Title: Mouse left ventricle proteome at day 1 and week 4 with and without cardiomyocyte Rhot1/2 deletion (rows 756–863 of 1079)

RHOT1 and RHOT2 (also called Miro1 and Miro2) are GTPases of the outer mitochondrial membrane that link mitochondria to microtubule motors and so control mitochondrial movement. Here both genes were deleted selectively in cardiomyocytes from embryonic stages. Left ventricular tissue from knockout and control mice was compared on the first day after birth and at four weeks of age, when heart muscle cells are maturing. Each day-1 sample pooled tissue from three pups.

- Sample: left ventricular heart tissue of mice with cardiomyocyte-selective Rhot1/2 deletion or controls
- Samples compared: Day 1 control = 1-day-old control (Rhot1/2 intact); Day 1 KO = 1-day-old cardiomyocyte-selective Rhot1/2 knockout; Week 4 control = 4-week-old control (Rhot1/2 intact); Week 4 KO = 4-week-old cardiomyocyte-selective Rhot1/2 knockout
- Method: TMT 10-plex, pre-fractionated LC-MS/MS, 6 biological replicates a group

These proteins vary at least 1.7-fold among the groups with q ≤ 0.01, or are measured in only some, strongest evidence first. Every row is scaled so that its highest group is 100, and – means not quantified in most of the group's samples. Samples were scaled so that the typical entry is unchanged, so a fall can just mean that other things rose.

- Clic1	Day 1 control = 100, Day 1 KO = 96, Week 4 control = 51, Week 4 KO = 53
- Tppp	Day 1 control = 47, Day 1 KO = 47, Week 4 control = 100, Week 4 KO = 90
- Chchd7	Day 1 control = 57, Day 1 KO = 51, Week 4 control = 100, Week 4 KO = 93
- Cryz	Day 1 control = 50, Day 1 KO = 50, Week 4 control = 100, Week 4 KO = 94
- Prdx6	Day 1 control = 58, Day 1 KO = 58, Week 4 control = 96, Week 4 KO = 100
- Clpb	Day 1 control = 54, Day 1 KO = 62, Week 4 control = 100, Week 4 KO = 94
- Mcmbp	Day 1 control = 100, Day 1 KO = 89, Week 4 control = 32, Week 4 KO = 33
- Styxl2	Day 1 control = 99, Day 1 KO = 100, Week 4 control = 57, Week 4 KO = 54
- Map1b	Day 1 control = 91, Day 1 KO = 100, Week 4 control = 44, Week 4 KO = 43
- Mfn1	Day 1 control = 53, Day 1 KO = 51, Week 4 control = 100, Week 4 KO = 78
- Cavin1	Day 1 control = 55, Day 1 KO = 55, Week 4 control = 100, Week 4 KO = 88
- Filip1	Day 1 control = 98, Day 1 KO = 100, Week 4 control = 58, Week 4 KO = 57
- Rbbp7	Day 1 control = 100, Day 1 KO = 96, Week 4 control = 49, Week 4 KO = 49
- Mcm5	Day 1 control = 100, Day 1 KO = 95, Week 4 control = 21, Week 4 KO = 53
- Rps7	Day 1 control = 97, Day 1 KO = 100, Week 4 control = 54, Week 4 KO = 54
- Mrps25	Day 1 control = 55, Day 1 KO = 57, Week 4 control = 61, Week 4 KO = 100
- Tnpo1	Day 1 control = 92, Day 1 KO = 100, Week 4 control = 57, Week 4 KO = 57
- Pafah1b3	Day 1 control = 100, Day 1 KO = 92, Week 4 control = 32, Week 4 KO = 30
- Sumo2	Day 1 control = 100, Day 1 KO = 93, Week 4 control = 56, Week 4 KO = 56
- Reep5	Day 1 control = 29, Day 1 KO = 31, Week 4 control = 97, Week 4 KO = 100
- Cfi	Day 1 control = 44, Day 1 KO = 42, Week 4 control = 100, Week 4 KO = 79
- Hnrnph2	Day 1 control = 100, Day 1 KO = 97, Week 4 control = 56, Week 4 KO = 59
- Rpl36	Day 1 control = 100, Day 1 KO = 100, Week 4 control = 56, Week 4 KO = 55
- Luc7l2	Day 1 control = 100, Day 1 KO = 95, Week 4 control = 49, Week 4 KO = 47
- Mtx1	Day 1 control = 54, Day 1 KO = 54, Week 4 control = 91, Week 4 KO = 100
- Mgll	Day 1 control = 45, Day 1 KO = 42, Week 4 control = 100, Week 4 KO = 92
- Add3	Day 1 control = 100, Day 1 KO = 92, Week 4 control = 55, Week 4 KO = 58
- Nploc4	Day 1 control = 55, Day 1 KO = 53, Week 4 control = 100, Week 4 KO = 90
- Rpl37	Day 1 control = 100, Day 1 KO = 97, Week 4 control = 54, Week 4 KO = 56
- Serpinh1	Day 1 control = 87, Day 1 KO = 100, Week 4 control = 47, Week 4 KO = 48
- Tmod1	Day 1 control = 59, Day 1 KO = 55, Week 4 control = 100, Week 4 KO = 92
- Cat	Day 1 control = 56, Day 1 KO = 55, Week 4 control = 91, Week 4 KO = 100
- Pfdn5	Day 1 control = 100, Day 1 KO = 100, Week 4 control = 57, Week 4 KO = 57
- Nrdc	Day 1 control = 100, Day 1 KO = 99, Week 4 control = 52, Week 4 KO = 55
- Mical1	Day 1 control = 95, Day 1 KO = 100, Week 4 control = 48, Week 4 KO = 47
- Stip1	Day 1 control = 100, Day 1 KO = 93, Week 4 control = 57, Week 4 KO = 61
- Smarca4	Day 1 control = 100, Day 1 KO = 93, Week 4 control = 31, Week 4 KO = 38
- Gbp6	Day 1 control = 43, Day 1 KO = 43, Week 4 control = 78, Week 4 KO = 100
- Psip1	Day 1 control = 100, Day 1 KO = 95, Week 4 control = 48, Week 4 KO = 55
- Ccdc127	Day 1 control = 38, Day 1 KO = 45, Week 4 control = 85, Week 4 KO = 100
- Cmc2	Day 1 control = 53, Day 1 KO = 51, Week 4 control = 88, Week 4 KO = 100
- Gmps	Day 1 control = 100, Day 1 KO = 95, Week 4 control = 52, Week 4 KO = 56
- Nudc	Day 1 control = 100, Day 1 KO = 99, Week 4 control = 56, Week 4 KO = 56
- Clint1	Day 1 control = 98, Day 1 KO = 100, Week 4 control = 59, Week 4 KO = 56
- Dek	Day 1 control = 100, Day 1 KO = 97, Week 4 control = 56, Week 4 KO = 54
- Coa3	Day 1 control = 57, Day 1 KO = 67, Week 4 control = 84, Week 4 KO = 100
- Atp6v1h	Day 1 control = 95, Day 1 KO = 100, Week 4 control = 50, Week 4 KO = 61
- Cygb	Day 1 control = 52, Day 1 KO = 53, Week 4 control = 99, Week 4 KO = 100
- Trim25	Day 1 control = 100, Day 1 KO = 98, Week 4 control = 52, Week 4 KO = 56
- Tomm20	Day 1 control = 59, Day 1 KO = 58, Week 4 control = 100, Week 4 KO = 93
- Mtpn	Day 1 control = 99, Day 1 KO = 100, Week 4 control = 58, Week 4 KO = 60
- Rps25	Day 1 control = 97, Day 1 KO = 100, Week 4 control = 55, Week 4 KO = 59
- Rplp0	Day 1 control = 100, Day 1 KO = 100, Week 4 control = 57, Week 4 KO = 60
- Cnn3	Day 1 control = 97, Day 1 KO = 100, Week 4 control = 46, Week 4 KO = 50
- Strn	Day 1 control = 100, Day 1 KO = 100, Week 4 control = 52, Week 4 KO = 56
- Parp1	Day 1 control = 100, Day 1 KO = 94, Week 4 control = 52, Week 4 KO = 52
- Baz1b	Day 1 control = 100, Day 1 KO = 81, Week 4 control = 42, Week 4 KO = 45
- Idh2	Day 1 control = 56, Day 1 KO = 55, Week 4 control = 100, Week 4 KO = 89
- Spta1	Day 1 control = 47, Day 1 KO = 45, Week 4 control = 100, Week 4 KO = 89
- Snd1	Day 1 control = 100, Day 1 KO = 100, Week 4 control = 57, Week 4 KO = 59
- Ncstn	Day 1 control = 97, Day 1 KO = 100, Week 4 control = 61, Week 4 KO = 56
- Ilf3	Day 1 control = 100, Day 1 KO = 99, Week 4 control = 56, Week 4 KO = 57
- Bcam	Day 1 control = 98, Day 1 KO = 100, Week 4 control = 61, Week 4 KO = 55
- Nop58	Day 1 control = 91, Day 1 KO = 100, Week 4 control = 51, Week 4 KO = 53
- Exosc7	Day 1 control = 100, Day 1 KO = 97, Week 4 control = 51, Week 4 KO = 57
- Lars2	Day 1 control = 49, Day 1 KO = 48, Week 4 control = 100, Week 4 KO = 99
- Fbn1	Day 1 control = 42, Day 1 KO = 53, Week 4 control = 100, Week 4 KO = 79
- Zmat2	Day 1 control = 100, Day 1 KO = 93, Week 4 control = 51, Week 4 KO = 55
- Rbm24/Rbm38	Day 1 control = 100, Day 1 KO = 97, Week 4 control = 51, Week 4 KO = 51
- Actn3	Day 1 control = 48, Day 1 KO = 47, Week 4 control = 100, Week 4 KO = 96
- Afg1l	Day 1 control = 36, Day 1 KO = 35, Week 4 control = 99, Week 4 KO = 100
- Grb10	Day 1 control = 100, Day 1 KO = 95, Week 4 control = 40, Week 4 KO = 43
- Iba57	Day 1 control = 49, Day 1 KO = 50, Week 4 control = 87, Week 4 KO = 100
- Sltm	Day 1 control = 100, Day 1 KO = 98, Week 4 control = 53, Week 4 KO = 46
- Gfpt1	Day 1 control = 92, Day 1 KO = 100, Week 4 control = 49, Week 4 KO = 50
- Xrcc6	Day 1 control = 60, Day 1 KO = 56, Week 4 control = 95, Week 4 KO = 100
- Ptrh2	Day 1 control = 54, Day 1 KO = 58, Week 4 control = 96, Week 4 KO = 100
- Khdrbs1	Day 1 control = 100, Day 1 KO = 98, Week 4 control = 51, Week 4 KO = 52
- Faf2	Day 1 control = 93, Day 1 KO = 100, Week 4 control = 55, Week 4 KO = 67
- Itga1	Day 1 control = 84, Day 1 KO = 100, Week 4 control = 56, Week 4 KO = 54
- Chtop	Day 1 control = 100, Day 1 KO = 98, Week 4 control = 55, Week 4 KO = 54
- Col6a2	Day 1 control = 49, Day 1 KO = 53, Week 4 control = 95, Week 4 KO = 100
- Fen1	Day 1 control = 100, Day 1 KO = 82, Week 4 control = 33, Week 4 KO = 39
- Rbm20	Day 1 control = 100, Day 1 KO = 97, Week 4 control = 56, Week 4 KO = 52
- Add1	Day 1 control = 100, Day 1 KO = 95, Week 4 control = 55, Week 4 KO = 56
- Dnmt3a	Day 1 control = 100, Day 1 KO = 92, Week 4 control = 49, Week 4 KO = 52
- Carhsp1	Day 1 control = 100, Day 1 KO = 89, Week 4 control = 47, Week 4 KO = 51
- Nup54	Day 1 control = 100, Day 1 KO = 95, Week 4 control = 53, Week 4 KO = 54
- Map4k5	Day 1 control = 100, Day 1 KO = 94, Week 4 control = 39, Week 4 KO = 51
- Caprin1	Day 1 control = 100, Day 1 KO = 97, Week 4 control = 57, Week 4 KO = 58
- Rbm14	Day 1 control = 100, Day 1 KO = 94, Week 4 control = 56, Week 4 KO = 54
- Cfb	Day 1 control = 46, Day 1 KO = 45, Week 4 control = 100, Week 4 KO = 80
- Kyat3	Day 1 control = 42, Day 1 KO = 45, Week 4 control = 86, Week 4 KO = 100
- F2	Day 1 control = 47, Day 1 KO = 46, Week 4 control = 100, Week 4 KO = 91
- Manf	Day 1 control = 100, Day 1 KO = 96, Week 4 control = 60, Week 4 KO = 55
- Usp14	Day 1 control = 57, Day 1 KO = 57, Week 4 control = 99, Week 4 KO = 100
- Abcd3	Day 1 control = 54, Day 1 KO = 60, Week 4 control = 100, Week 4 KO = 92
- Wdr18	Day 1 control = 100, Day 1 KO = 97, Week 4 control = 40, Week 4 KO = 39
- Mrpl43	Day 1 control = 77, Day 1 KO = 56, Week 4 control = 100, Week 4 KO = 64
- Magoh/Magohb	Day 1 control = 98, Day 1 KO = 100, Week 4 control = 57, Week 4 KO = 58
- Rad21	Day 1 control = 100, Day 1 KO = 92, Week 4 control = 53, Week 4 KO = 53
- Ptcd3	Day 1 control = 57, Day 1 KO = 61, Week 4 control = 66, Week 4 KO = 100
- Mrps9	Day 1 control = 55, Day 1 KO = 58, Week 4 control = 66, Week 4 KO = 100
- Ppil1	Day 1 control = 100, Day 1 KO = 91, Week 4 control = 58, Week 4 KO = 55
- Lsm3/Hsf4	Day 1 control = 100, Day 1 KO = 94, Week 4 control = 52, Week 4 KO = 55
- Rpl37a	Day 1 control = 95, Day 1 KO = 100, Week 4 control = 55, Week 4 KO = 56
- Bub3	Day 1 control = 100, Day 1 KO = 98, Week 4 control = 55, Week 4 KO = 55
- Stub1	Day 1 control = 100, Day 1 KO = 96, Week 4 control = 56, Week 4 KO = 51